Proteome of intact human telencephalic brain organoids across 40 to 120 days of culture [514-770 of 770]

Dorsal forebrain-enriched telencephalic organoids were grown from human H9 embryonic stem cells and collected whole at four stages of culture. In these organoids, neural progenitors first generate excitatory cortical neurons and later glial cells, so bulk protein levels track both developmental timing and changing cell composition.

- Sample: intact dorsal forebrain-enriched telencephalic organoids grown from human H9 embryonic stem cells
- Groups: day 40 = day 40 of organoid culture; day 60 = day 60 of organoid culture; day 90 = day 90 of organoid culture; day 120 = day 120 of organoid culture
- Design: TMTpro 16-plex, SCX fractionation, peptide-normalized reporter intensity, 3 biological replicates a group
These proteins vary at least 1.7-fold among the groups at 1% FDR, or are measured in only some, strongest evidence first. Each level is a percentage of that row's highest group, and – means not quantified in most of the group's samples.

- SREK1, Splicing regulatory glutamine/lysine-rich protein 1: day 40 = 100, day 60 = 87, day 90 = 62, day 120 = 57
- PLPPR3, Phospholipid phosphatase-related protein type 3: day 40 = 48, day 60 = 60, day 90 = 100, day 120 = 77
- RALA, Ras-related protein Ral-A: day 40 = 57, day 60 = 71, day 90 = 87, day 120 = 100
- ANKRD44, Serine/threonine-protein phosphatase 6 regulatory ankyrin repeat subunit B: day 40 = 54, day 60 = 83, day 90 = 100, day 120 = 81
- STEEP1, STING ER exit protein: day 40 = 100, day 60 = 82, day 90 = 69, day 120 = 58
- CEMIP2, Cell surface hyaluronidase CEMIP2: day 40 = 100, day 60 = 57, day 90 = 52, day 120 = 52
- HRAS, GTPase HRas: day 40 = 57, day 60 = 64, day 90 = 90, day 120 = 100
- AGAP3, Arf-GAP with GTPase, ANK repeat and PH domain-containing protein 3: day 40 = 49, day 60 = 72, day 90 = 100, day 120 = 87
- PHYHIPL, Phytanoyl-CoA hydroxylase-interacting protein-like: day 40 = 43, day 60 = 50, day 90 = 75, day 120 = 100
- PARD3, Partitioning defective 3 homolog: day 40 = 100, day 60 = 78, day 90 = 58, day 120 = 63
- PALM, Paralemmin-1: day 40 = 48, day 60 = 65, day 90 = 100, day 120 = 92
- PTBP1, Polypyrimidine tract-binding protein 1: day 40 = 100, day 60 = 81, day 90 = 58, day 120 = 58
- UBN2, Ubinuclein-2: day 40 = 100, day 60 = 73, day 90 = 51, day 120 = 51
- SAFB, Scaffold attachment factor B1: day 40 = 100, day 60 = 81, day 90 = 61, day 120 = 54
- CHL1, Neural cell adhesion molecule L1-like protein: day 40 = 48, day 60 = 55, day 90 = 100, day 120 = 76
- MTURN, Maturin: day 40 = 47, day 60 = 70, day 90 = 89, day 120 = 100
- STX12, Syntaxin-12: day 40 = 54, day 60 = 78, day 90 = 100, day 120 = 99
- CADM3, Cell adhesion molecule 3: day 40 = 50, day 60 = 55, day 90 = 93, day 120 = 100
- VAT1L, Synaptic vesicle membrane protein VAT-1 homolog-like: day 40 = 100, day 60 = 48, day 90 = 45, day 120 = 57
- MICAL3, [F-actin]-monooxygenase MICAL3: day 40 = 55, day 60 = 65, day 90 = 100, day 120 = 88
- RNF181, E3 ubiquitin-protein ligase RNF181: day 40 = 100, day 60 = 77, day 90 = 59, day 120 = 54
- ZC2HC1A, Zinc finger C2HC domain-containing protein 1A: day 40 = 52, day 60 = 61, day 90 = 100, day 120 = 98
- CRMP1, Dihydropyrimidinase-related protein 1: day 40 = 55, day 60 = 69, day 90 = 93, day 120 = 100
- B3GALT1, Beta-1,3-galactosyltransferase 1: day 40 = 56, day 60 = 63, day 90 = 75, day 120 = 100
- SYNJ1, Synaptojanin-1: day 40 = 54, day 60 = 74, day 90 = 98, day 120 = 100
- SART1, U4/U6.U5 tri-snRNP-associated protein 1: day 40 = 100, day 60 = 78, day 90 = 63, day 120 = 57
- FUS, RNA-binding protein FUS: day 40 = 100, day 60 = 71, day 90 = 60, day 120 = 52
- NCAPH, Condensin complex subunit 2: day 40 = 100, day 60 = 74, day 90 = 58, day 120 = 57
- TRIO, Triple functional domain protein: day 40 = 52, day 60 = 74, day 90 = 100, day 120 = 96
- EFNB2, Ephrin-B2: day 40 = 48, day 60 = 92, day 90 = 100, day 120 = 64
- BOD1, Biorientation of chromosomes in cell division protein 1: day 40 = 100, day 60 = 74, day 90 = 58, day 120 = 56
- PAX6, Paired box protein Pax-6: day 40 = 100, day 60 = 79, day 90 = 58, day 120 = 60
- CLVS1, Clavesin-1: day 40 = 51, day 60 = 87, day 90 = 100, day 120 = 85
- DNAJC17, DnaJ homolog subfamily C member 17: day 40 = 100, day 60 = 76, day 90 = 60, day 120 = 58
- SRM, Spermidine synthase: day 40 = 56, day 60 = 58, day 90 = 72, day 120 = 100
- GBA2, Non-lysosomal glucosylceramidase: day 40 = 56, day 60 = 71, day 90 = 92, day 120 = 100
- DNM1, Dynamin-1: day 40 = 53, day 60 = 61, day 90 = 98, day 120 = 100
- ERBIN, Erbin: day 40 = 100, day 60 = 73, day 90 = 51, day 120 = 68
- PTPRO, Receptor-type tyrosine-protein phosphatase O: day 40 = 51, day 60 = 62, day 90 = 100, day 120 = 80
- C19orf53, Leydig cell tumor 10 kDa protein homolog: day 40 = 100, day 60 = 85, day 90 = 64, day 120 = 50
- CIT, Citron Rho-interacting kinase: day 40 = 100, day 60 = 75, day 90 = 54, day 120 = 66
- ATL3, Atlastin-3: day 40 = 54, day 60 = 71, day 90 = 91, day 120 = 100
- AIF1L, Allograft inflammatory factor 1-like: day 40 = 100, day 60 = 89, day 90 = 55, day 120 = 48
- RAB35, Ras-related protein Rab-35: day 40 = 57, day 60 = 69, day 90 = 91, day 120 = 100
- BCL7A, B-cell CLL/lymphoma 7 protein family member A: day 40 = 100, day 60 = 92, day 90 = 74, day 120 = 55
- CARMIL3, Capping protein, Arp2/3 and myosin-I linker protein 3: day 40 = 54, day 60 = 97, day 90 = 100, day 120 = 82
- HSD17B2, 17-beta-hydroxysteroid dehydrogenase type 2: day 40 = 100, day 60 = 67, day 90 = 49, day 120 = 38
- RB1, Retinoblastoma-associated protein: day 40 = 100, day 60 = 78, day 90 = 57, day 120 = 58
- LZTS1, Leucine zipper putative tumor suppressor 1: day 40 = 49, day 60 = 80, day 90 = 100, day 120 = 75
- HAT1, Histone acetyltransferase type B catalytic subunit: day 40 = 100, day 60 = 85, day 90 = 56, day 120 = 58
- TRIM2, Tripartite motif-containing protein 2: day 40 = 52, day 60 = 66, day 90 = 100, day 120 = 98
- SPC24, Kinetochore protein Spc24: day 40 = 100, day 60 = 83, day 90 = 60, day 120 = 57
- TJP1, Tight junction protein 1: day 40 = 100, day 60 = 77, day 90 = 56, day 120 = 69
- PODXL, Podocalyxin: day 40 = 100, day 60 = 82, day 90 = 53, day 120 = 52
- NPTN, Neuroplastin: day 40 = 55, day 60 = 66, day 90 = 93, day 120 = 100
- NCK2, Cytoplasmic protein NCK2: day 40 = 53, day 60 = 63, day 90 = 100, day 120 = 84
- WBP11, WW domain-binding protein 11: day 40 = 100, day 60 = 75, day 90 = 62, day 120 = 56
- TTI2, TELO2-interacting protein 2: day 40 = 100, day 60 = 75, day 90 = 58, day 120 = 56
- POLD1, DNA polymerase delta catalytic subunit: day 40 = 100, day 60 = 79, day 90 = 59, day 120 = 57
- TRIM46, Tripartite motif-containing protein 46: day 40 = 57, day 60 = 74, day 90 = 100, day 120 = 99
- SCG3, Secretogranin-3: day 40 = 52, day 60 = 90, day 90 = 100, day 120 = 80
- BRINP1, BMP/retinoic acid-inducible neural-specific protein 1: day 40 = 42, day 60 = 78, day 90 = 100, day 120 = 81
- NUDT5, ADP-sugar pyrophosphatase: day 40 = 100, day 60 = 91, day 90 = 61, day 120 = 57
- GAB2, GRB2-associated-binding protein 2: day 40 = 55, day 60 = 70, day 90 = 92, day 120 = 100
- KIF21B, Kinesin-like protein KIF21B: day 40 = 57, day 60 = 77, day 90 = 100, day 120 = 93
- CCDC117, Coiled-coil domain-containing protein 117: day 40 = 100, day 60 = 72, day 90 = 60, day 120 = 52
- ACSL4, Long-chain-fatty-acid--CoA ligase 4: day 40 = 51, day 60 = 72, day 90 = 100, day 120 = 96
- GAS1, Growth arrest-specific protein 1: day 40 = 60, day 60 = 46, day 90 = 76, day 120 = 100
- NCAPG, Condensin complex subunit 3: day 40 = 100, day 60 = 77, day 90 = 56, day 120 = 58
- PICK1, PRKCA-binding protein: day 40 = 58, day 60 = 55, day 90 = 93, day 120 = 100
- RAB33A, Ras-related protein Rab-33A: day 40 = 55, day 60 = 81, day 90 = 98, day 120 = 100
- CAMKK1, Calcium/calmodulin-dependent protein kinase kinase 1: day 40 = 56, day 60 = 75, day 90 = 93, day 120 = 100
- SYNM, Synemin: day 40 = 62, day 60 = 57, day 90 = 77, day 120 = 100
- ZFP36L2, mRNA decay activator protein ZFP36L2: day 40 = 100, day 60 = 52, day 90 = 42, day 120 = 51
- PLCL2, Inactive phospholipase C-like protein 2: day 40 = 57, day 60 = 70, day 90 = 100, day 120 = 75
- OAT, Ornithine aminotransferase, mitochondrial: day 40 = 56, day 60 = 70, day 90 = 84, day 120 = 100
- FKBP3, Peptidyl-prolyl cis-trans isomerase FKBP3: day 40 = 100, day 60 = 78, day 90 = 64, day 120 = 57
- TK2, Thymidine kinase 2, mitochondrial: day 40 = 57, day 60 = 69, day 90 = 84, day 120 = 100
- GRM3, Metabotropic glutamate receptor 3: day 40 = 54, day 60 = 65, day 90 = 100, day 120 = 96
- MCM7, DNA replication licensing factor MCM7: day 40 = 100, day 60 = 78, day 90 = 55, day 120 = 54
- WDR73, Integrator complex assembly factor WDR73: day 40 = 100, day 60 = 70, day 90 = 54, day 120 = 58
- OSBPL10, Oxysterol-binding protein-related protein 10: day 40 = 57, day 60 = 86, day 90 = 100, day 120 = 86
- CST3, Cystatin-C: day 40 = 51, day 60 = 46, day 90 = 61, day 120 = 100
- GNG10, Guanine nucleotide-binding protein G(I)/G(S)/G(O) subunit gamma-10: day 40 = 100, day 60 = 83, day 90 = 55, day 120 = 72
- NOP53, Ribosome biogenesis protein NOP53: day 40 = 100, day 60 = 77, day 90 = 61, day 120 = 53
- ATXN7L3B, Ataxin-7-like protein 3B: day 40 = 100, day 60 = 74, day 90 = 55, day 120 = 56
- KIAA1143, Uncharacterized protein KIAA1143: day 40 = 100, day 60 = 76, day 90 = 59, day 120 = 54
- DSC2, Desmocollin-2: day 40 = 100, day 60 = 91, day 90 = 62, day 120 = 57
- JAM3, Junctional adhesion molecule C: day 40 = 100, day 60 = 79, day 90 = 56, day 120 = 55
- MYO9A, Unconventional myosin-IXa: day 40 = 57, day 60 = 76, day 90 = 100, day 120 = 98
- RRM2, Ribonucleoside-diphosphate reductase subunit M2: day 40 = 100, day 60 = 83, day 90 = 59, day 120 = 55
- MCM5, DNA replication licensing factor MCM5: day 40 = 100, day 60 = 78, day 90 = 60, day 120 = 57
- CWC15, Spliceosome-associated protein CWC15 homolog: day 40 = 100, day 60 = 73, day 90 = 56, day 120 = 49
- RUFY3, Protein RUFY3: day 40 = 57, day 60 = 76, day 90 = 96, day 120 = 100
- PRKCG, Protein kinase C gamma type: day 40 = 52, day 60 = 66, day 90 = 87, day 120 = 100
- PCM1, Pericentriolar material 1 protein: day 40 = 100, day 60 = 73, day 90 = 57, day 120 = 55
- CENPF, Centromere protein F: day 40 = 100, day 60 = 71, day 90 = 57, day 120 = 56
- CTSC, Dipeptidyl peptidase 1: day 40 = 100, day 60 = 82, day 90 = 56, day 120 = 56
- TMCC3, Transmembrane and coiled-coil domain protein 3: day 40 = 52, day 60 = 54, day 90 = 82, day 120 = 100
- CAMSAP3, Calmodulin-regulated spectrin-associated protein 3: day 40 = 57, day 60 = 72, day 90 = 97, day 120 = 100
- SLC1A4, Neutral amino acid transporter A: day 40 = 57, day 60 = 68, day 90 = 93, day 120 = 100
- RAB4B, Ras-related protein Rab-4B: day 40 = 53, day 60 = 80, day 90 = 100, day 120 = 97
- NAGK, N-acetyl-D-glucosamine kinase: day 40 = 57, day 60 = 73, day 90 = 95, day 120 = 100
- CCDC86, Coiled-coil domain-containing protein 86: day 40 = 100, day 60 = 71, day 90 = 62, day 120 = 57
- IRF2BP2, Interferon regulatory factor 2-binding protein 2: day 40 = 100, day 60 = 83, day 90 = 63, day 120 = 57
- PQBP1, Polyglutamine-binding protein 1: day 40 = 100, day 60 = 79, day 90 = 60, day 120 = 50
- RAB2B, Ras-related protein Rab-2B: day 40 = 57, day 60 = 77, day 90 = 97, day 120 = 100
- TBR1, T-box brain protein 1: day 40 = 69, day 60 = 100, day 90 = 73, day 120 = 57
- LETMD1, LETM1 domain-containing protein 1: day 40 = 52, day 60 = 68, day 90 = 90, day 120 = 100
- DPY19L1, Protein C-mannosyl-transferase DPY19L1: day 40 = 56, day 60 = 78, day 90 = 94, day 120 = 100
- RFTN2, Raftlin-2: day 40 = 53, day 60 = 63, day 90 = 65, day 120 = 100
- ATP9A, Probable phospholipid-transporting ATPase IIA: day 40 = 55, day 60 = 70, day 90 = 100, day 120 = 95
- FDFT1, Squalene synthase: day 40 = 100, day 60 = 93, day 90 = 72, day 120 = 54
- SMPD3, Sphingomyelin phosphodiesterase 3: day 40 = 57, day 60 = 59, day 90 = 79, day 120 = 100
- FADS2, Acyl-CoA 6-desaturase: day 40 = 100, day 60 = 83, day 90 = 68, day 120 = 56
- LRRC1, Leucine-rich repeat-containing protein 1: day 40 = 98, day 60 = 100, day 90 = 62, day 120 = 55
- PLEKHA7, Pleckstrin homology domain-containing family A member 7: day 40 = 100, day 60 = 68, day 90 = 54, day 120 = 56
- NHSL1, NHS-like protein 1: day 40 = 56, day 60 = 66, day 90 = 100, day 120 = 87
- NECAP1, Adaptin ear-binding coat-associated protein 1: day 40 = 52, day 60 = 78, day 90 = 100, day 120 = 87
- SSNA1, Microtubule nucleation factor SSNA1: day 40 = 100, day 60 = 78, day 90 = 58, day 120 = 51
- VPS37D, Vacuolar protein sorting-associated protein 37D: day 40 = 55, day 60 = 75, day 90 = 100, day 120 = 91
- BCAM, Basal cell adhesion molecule: day 40 = 100, day 60 = 56, day 90 = 52, day 120 = 51
- ACBD7, Acyl-CoA-binding domain-containing protein 7: day 40 = 100, day 60 = 98, day 90 = 57, day 120 = 61
- GRM2, Metabotropic glutamate receptor 2: day 40 = 53, day 60 = 63, day 90 = 99, day 120 = 100
- NUDT4, Diphosphoinositol polyphosphate phosphohydrolase 2: day 40 = 55, day 60 = 75, day 90 = 88, day 120 = 100
- PLEKHG1, Pleckstrin homology domain-containing family G member 1: day 40 = 100, day 60 = 75, day 90 = 59, day 120 = 52
- SEMA3F, Semaphorin-3F: day 40 = 52, day 60 = 49, day 90 = 77, day 120 = 100
- ELAVL3, ELAV-like protein 3: day 40 = 53, day 60 = 81, day 90 = 100, day 120 = 89
- AMER2, APC membrane recruitment protein 2: day 40 = 53, day 60 = 96, day 90 = 100, day 120 = 83
- FREM2, FRAS1-related extracellular matrix protein 2: day 40 = 100, day 60 = 54, day 90 = 54, day 120 = 55
- SERPINE2, Glia-derived nexin: day 40 = 57, day 60 = 60, day 90 = 82, day 120 = 100
- TAGLN2, Transgelin-2: day 40 = 52, day 60 = 93, day 90 = 100, day 120 = 99
- WBP2, WW domain-binding protein 2: day 40 = 53, day 60 = 91, day 90 = 100, day 120 = 84
- KIF22, Kinesin-like protein KIF22: day 40 = 100, day 60 = 73, day 90 = 51, day 120 = 56
- MDK, Midkine: day 40 = 100, day 60 = 57, day 90 = 58, day 120 = 82
- CAMK2A, Calcium/calmodulin-dependent protein kinase type II subunit alpha: day 40 = 52, day 60 = 53, day 90 = 66, day 120 = 100
- SCD, Stearoyl-CoA desaturase: day 40 = 100, day 60 = 75, day 90 = 66, day 120 = 55
- SSTR2, Somatostatin receptor type 2: day 40 = 42, day 60 = 74, day 90 = 100, day 120 = 94
- INTS12, Integrator complex subunit 12: day 40 = 100, day 60 = 75, day 90 = 60, day 120 = 56
- NCAPD3, Condensin-2 complex subunit D3: day 40 = 100, day 60 = 74, day 90 = 49, day 120 = 58
- GRK5, G protein-coupled receptor kinase 5: day 40 = 54, day 60 = 86, day 90 = 99, day 120 = 100
- NDUFA4, Cytochrome c oxidase subunit NDUFA4: day 40 = 100, day 60 = 57, day 90 = 73, day 120 = 94
- XPR1, Solute carrier family 53 member 1: day 40 = 57, day 60 = 100, day 90 = 92, day 120 = 72
- RENBP, N-acylglucosamine 2-epimerase: day 40 = 51, day 60 = 73, day 90 = 78, day 120 = 100
- RUNDC3A, RUN domain-containing protein 3A: day 40 = 54, day 60 = 72, day 90 = 98, day 120 = 100
- SOX2, Transcription factor SOX-2: day 40 = 100, day 60 = 51, day 90 = 47, day 120 = 56
- CGGBP1, CGG triplet repeat-binding protein 1: day 40 = 100, day 60 = 76, day 90 = 61, day 120 = 54
- ARHGAP21, Rho GTPase-activating protein 21: day 40 = 55, day 60 = 86, day 90 = 100, day 120 = 86
- SLIT1, Slit homolog 1 protein: day 40 = 54, day 60 = 81, day 90 = 100, day 120 = 89
- DPYSL2, Dihydropyrimidinase-related protein 2: day 40 = 57, day 60 = 71, day 90 = 94, day 120 = 100
- CALD1, Caldesmon: day 40 = 100, day 60 = 84, day 90 = 59, day 120 = 57
- PIK3CA, Phosphatidylinositol 4,5-bisphosphate 3-kinase catalytic subunit alpha isoform: day 40 = 57, day 60 = 73, day 90 = 87, day 120 = 100
- CHN2, Beta-chimaerin: day 40 = 70, day 60 = 51, day 90 = 88, day 120 = 100
- SNCA, Alpha-synuclein: day 40 = 46, day 60 = 66, day 90 = 100, day 120 = 67
- GNG12, Guanine nucleotide-binding protein G(I)/G(S)/G(O) subunit gamma-12: day 40 = 56, day 60 = 68, day 90 = 79, day 120 = 100
- YAP1, Transcriptional coactivator YAP1: day 40 = 100, day 60 = 64, day 90 = 56, day 120 = 57
- ADA, Adenosine deaminase: day 40 = 100, day 60 = 90, day 90 = 59, day 120 = 56
- MTRES1, Mitochondrial transcription rescue factor 1: day 40 = 56, day 60 = 76, day 90 = 100, day 120 = 92
- ANGPTL4, Angiopoietin-related protein 4: day 40 = 39, day 60 = 46, day 90 = 86, day 120 = 100
- PKIG, cAMP-dependent protein kinase inhibitor gamma: day 40 = 100, day 60 = 68, day 90 = 56, day 120 = 52
- MGA, MAX gene-associated protein: day 40 = 100, day 60 = 67, day 90 = 60, day 120 = 44
- DYNLT3, Dynein light chain Tctex-type 3: day 40 = 57, day 60 = 73, day 90 = 85, day 120 = 100
- DDAH1, N(G),N(G)-dimethylarginine dimethylaminohydrolase 1: day 40 = 53, day 60 = 64, day 90 = 78, day 120 = 100
- CHRAC1, Chromatin accessibility complex protein 1: day 40 = 100, day 60 = 72, day 90 = 55, day 120 = 58
- MAOA, Amine oxidase [flavin-containing] A: day 40 = 54, day 60 = 80, day 90 = 78, day 120 = 100
- PNN, Pinin: day 40 = 100, day 60 = 83, day 90 = 66, day 120 = 56
- H1-0, Histone H1.0: day 40 = 50, day 60 = 78, day 90 = 100, day 120 = 88
- ARRB1, Beta-arrestin-1: day 40 = 56, day 60 = 59, day 90 = 100, day 120 = 96
- BCAT1, Branched-chain-amino-acid aminotransferase, cytosolic: day 40 = 100, day 60 = 58, day 90 = 54, day 120 = 60
- ATP11C, Phospholipid-transporting ATPase IG: day 40 = 100, day 60 = 52, day 90 = 53, day 120 = 50
- CAPRIN1, Caprin-1: day 40 = 100, day 60 = 84, day 90 = 74, day 120 = 57
- ACTR3B, Actin-related protein 3B: day 40 = 57, day 60 = 76, day 90 = 100, day 120 = 89
- GPRIN1, G protein-regulated inducer of neurite outgrowth 1: day 40 = 49, day 60 = 56, day 90 = 100, day 120 = 81
- LUZP1, Leucine zipper protein 1: day 40 = 100, day 60 = 77, day 90 = 64, day 120 = 50
- SDC3, Syndecan-3: day 40 = 54, day 60 = 55, day 90 = 100, day 120 = 99
- GRM5, Metabotropic glutamate receptor 5: day 40 = 54, day 60 = 65, day 90 = 98, day 120 = 100
- TPPP, Tubulin polymerization-promoting protein: day 40 = 55, day 60 = 63, day 90 = 82, day 120 = 100
- TCOF1, Treacle protein: day 40 = 100, day 60 = 77, day 90 = 63, day 120 = 56
- B4GALT3, Beta-1,4-galactosyltransferase 3: day 40 = 56, day 60 = 70, day 90 = 91, day 120 = 100
- ATG4C, Cysteine protease ATG4C: day 40 = 100, day 60 = 80, day 90 = 60, day 120 = 57
- KIAA1217, Sickle tail protein homolog: day 40 = 90, day 60 = 100, day 90 = 62, day 120 = 54
- HMGCR, 3-hydroxy-3-methylglutaryl-coenzyme A reductase: day 40 = 86, day 60 = 100, day 90 = 76, day 120 = 49
- WNT5B, Protein Wnt-5b: day 40 = 100, day 60 = 60, day 90 = 52, day 120 = 47
- KIF11, Kinesin-like protein KIF11: day 40 = 100, day 60 = 72, day 90 = 58, day 120 = 62
- FAM13A, Protein FAM13A: day 40 = 57, day 60 = 76, day 90 = 94, day 120 = 100
- ZNF219, Zinc finger protein 219: day 40 = 100, day 60 = 73, day 90 = 57, day 120 = 61
- CROT, Peroxisomal carnitine O-octanoyltransferase: day 40 = 71, day 60 = 55, day 90 = 58, day 120 = 100
- SIAE, Sialate O-acetylesterase: day 40 = 53, day 60 = 46, day 90 = 67, day 120 = 100
- BLVRB, Flavin reductase (NADPH): day 40 = 57, day 60 = 70, day 90 = 83, day 120 = 100
- PGM2L1, Glucose 1,6-bisphosphate synthase: day 40 = 57, day 60 = 74, day 90 = 100, day 120 = 97
- ENO2, Gamma-enolase: day 40 = 57, day 60 = 76, day 90 = 100, day 120 = 93
- IGFBP5, Insulin-like growth factor-binding protein 5: day 40 = 46, day 60 = 64, day 90 = 85, day 120 = 100
- CETN2, Centrin-2: day 40 = 100, day 60 = 75, day 90 = 62, day 120 = 56
- NSRP1, Nuclear speckle splicing regulatory protein 1: day 40 = 100, day 60 = 73, day 90 = 55, day 120 = 51
- NDUFB3, NADH dehydrogenase [ubiquinone] 1 beta subcomplex subunit 3: day 40 = 57, day 60 = 85, day 90 = 100, day 120 = 81
- SLC2A13, Proton myo-inositol cotransporter: day 40 = 55, day 60 = 48, day 90 = 84, day 120 = 100
- PFKP, ATP-dependent 6-phosphofructokinase, platelet type: day 40 = 51, day 60 = 54, day 90 = 87, day 120 = 100
- AGPAT1, 1-acyl-sn-glycerol-3-phosphate acyltransferase alpha: day 40 = 58, day 60 = 56, day 90 = 81, day 120 = 100
- PRNP, Major prion protein: day 40 = 62, day 60 = 52, day 90 = 96, day 120 = 100
- PRIM2, DNA primase large subunit: day 40 = 100, day 60 = 61, day 90 = 68, day 120 = 46
- EPHA4, Ephrin type-A receptor 4: day 40 = 100, day 60 = 64, day 90 = 51, day 120 = 51
- IRF3, Interferon regulatory factor 3: day 40 = 100, day 60 = 72, day 90 = 49, day 120 = 52
- FBXO2, F-box only protein 2: day 40 = 53, day 60 = 63, day 90 = 62, day 120 = 100
- RFTN1, Raftlin: day 40 = 57, day 60 = 61, day 90 = 46, day 120 = 100
- CHD5, Chromodomain-helicase-DNA-binding protein 5: day 40 = 56, day 60 = 66, day 90 = 100, day 120 = 83
- DYNLT1, Dynein light chain Tctex-type 1: day 40 = 57, day 60 = 80, day 90 = 89, day 120 = 100
- KIF20A, Kinesin-like protein KIF20A: day 40 = 100, day 60 = 73, day 90 = 56, day 120 = 59
- FLNC, Filamin-C: day 40 = 47, day 60 = 56, day 90 = 54, day 120 = 100
- STX7, Syntaxin-7: day 40 = 57, day 60 = 75, day 90 = 100, day 120 = 84
- DISP2, Protein dispatched homolog 2: day 40 = 57, day 60 = 73, day 90 = 85, day 120 = 100
- DMTN, Dematin: day 40 = 49, day 60 = 78, day 90 = 100, day 120 = 83
- CDKN2C, Cyclin-dependent kinase 4 inhibitor C: day 40 = 56, day 60 = 79, day 90 = 71, day 120 = 100
- SFSWAP, Splicing factor, suppressor of white-apricot homolog: day 40 = 100, day 60 = 78, day 90 = 66, day 120 = 54
- SERF2, Small EDRK-rich factor 2: day 40 = 100, day 60 = 68, day 90 = 54, day 120 = 50
- ACYP2, Acylphosphatase-2: day 40 = 57, day 60 = 56, day 90 = 80, day 120 = 100
- ARL6IP1, ADP-ribosylation factor-like protein 6-interacting protein 1: day 40 = 54, day 60 = 53, day 90 = 66, day 120 = 100
- IGFBP3, Insulin-like growth factor-binding protein 3: day 40 = 49, day 60 = 92, day 90 = 100, day 120 = 54
- PSAT1, Phosphoserine aminotransferase: day 40 = 100, day 60 = 63, day 90 = 54, day 120 = 80
- GNG4, Guanine nucleotide-binding protein G(I)/G(S)/G(O) subunit gamma-4: day 40 = 57, day 60 = 92, day 90 = 100, day 120 = 89
- ARK2N, Protein ARK2N: day 40 = 100, day 60 = 81, day 90 = 63, day 120 = 55
- TCEAL5, Transcription elongation factor A protein-like 5: day 40 = 55, day 60 = 91, day 90 = 100, day 120 = 74
- NDRG2, Protein NDRG2: day 40 = 55, day 60 = 63, day 90 = 70, day 120 = 100
- FABP5, Fatty acid-binding protein 5: day 40 = 48, day 60 = 80, day 90 = 100, day 120 = 85
- NECAP2, Adaptin ear-binding coat-associated protein 2: day 40 = 100, day 60 = 80, day 90 = 53, day 120 = 77
- TAOK3, Serine/threonine-protein kinase TAO3: day 40 = 56, day 60 = 65, day 90 = 96, day 120 = 100
- CXXC5, CXXC-type zinc finger protein 5: day 40 = 100, day 60 = 67, day 90 = 47, day 120 = 71
- CNBP, CCHC-type zinc finger nucleic acid binding protein: day 40 = 100, day 60 = 50, day 90 = 53, day 120 = 59
- PTPN13, Tyrosine-protein phosphatase non-receptor type 13: day 40 = 100, day 60 = 54, day 90 = 46, day 120 = 58
- SERPINI1, Neuroserpin: day 40 = 60, day 60 = 53, day 90 = 100, day 120 = 63
- PCYT1B, Choline-phosphate cytidylyltransferase B: day 40 = 57, day 60 = 87, day 90 = 100, day 120 = 100
- EPHA5, Ephrin type-A receptor 5: day 40 = 55, day 60 = 100, day 90 = 98, day 120 = 79
- ACTL6B, Actin-like protein 6B: day 40 = 58, day 60 = 74, day 90 = 100, day 120 = 90
- PLEC, Plectin: day 40 = 58, day 60 = 50, day 90 = 60, day 120 = 100
- SFRP1, Secreted frizzled-related protein 1: day 40 = 79, day 60 = 100, day 90 = 62, day 120 = 55
- OXCT1, Succinyl-CoA:3-ketoacid coenzyme A transferase 1, mitochondrial: day 40 = 57, day 60 = 77, day 90 = 99, day 120 = 100
- MORF4L2, Mortality factor 4-like protein 2: day 40 = 100, day 60 = 78, day 90 = 64, day 120 = 51
- ARHGAP44, Rho GTPase-activating protein 44: day 40 = 53, day 60 = 66, day 90 = 100, day 120 = 75
- TNRC6B, Trinucleotide repeat-containing gene 6B protein: day 40 = 100, day 60 = 86, day 90 = 72, day 120 = 56
- SLC43A2, Large neutral amino acids transporter small subunit 4: day 40 = 52, day 60 = 59, day 90 = 87, day 120 = 100
- COA5, Cytochrome c oxidase assembly factor 5: day 40 = 70, day 60 = 100, day 90 = 76, day 120 = 54
- GRIA1, Glutamate receptor 1: day 40 = 57, day 60 = 96, day 90 = 100, day 120 = 94
- ARHGEF10L, Rho guanine nucleotide exchange factor 10-like protein: day 40 = 55, day 60 = 70, day 90 = 92, day 120 = 100
- CIZ1, Cip1-interacting zinc finger protein: day 40 = 100, day 60 = 84, day 90 = 50, day 120 = 53
- DPP7, Dipeptidyl peptidase 2: day 40 = 54, day 60 = 76, day 90 = 90, day 120 = 100
- S100A13, Protein S100-A13: day 40 = 100, day 60 = 85, day 90 = 52, day 120 = 58
- SLC35F6, Solute carrier family 35 member F6: day 40 = 56, day 60 = 58, day 90 = 83, day 120 = 100
- PCSK1N, ProSAAS: day 40 = 56, day 60 = 78, day 90 = 100, day 120 = 76
- TMEM121B, Transmembrane protein 121B: day 40 = 57, day 60 = 52, day 90 = 87, day 120 = 100
- NSG2, Neuronal vesicle trafficking-associated protein 2: day 40 = 53, day 60 = 76, day 90 = 100, day 120 = 84
- GM2A, Ganglioside GM2 activator: day 40 = 57, day 60 = 53, day 90 = 57, day 120 = 100
- ZFYVE16, Zinc finger FYVE domain-containing protein 16: day 40 = 100, day 60 = 63, day 90 = 55, day 120 = 63
- SEPTIN8, Septin-8: day 40 = 79, day 60 = 72, day 90 = 56, day 120 = 100
- DCLK2, Serine/threonine-protein kinase DCLK2: day 40 = 56, day 60 = 60, day 90 = 68, day 120 = 100
- TRMT10A, tRNA methyltransferase 10 homolog A: day 40 = 100, day 60 = 72, day 90 = 56, day 120 = 54
- RELCH, RAB11-binding protein RELCH: day 40 = 57, day 60 = 71, day 90 = 100, day 120 = 79
- SMAD2, Mothers against decapentaplegic homolog 2: day 40 = 100, day 60 = 79, day 90 = 65, day 120 = 57
- CAPG, Macrophage-capping protein: day 40 = 70, day 60 = 100, day 90 = 71, day 120 = 55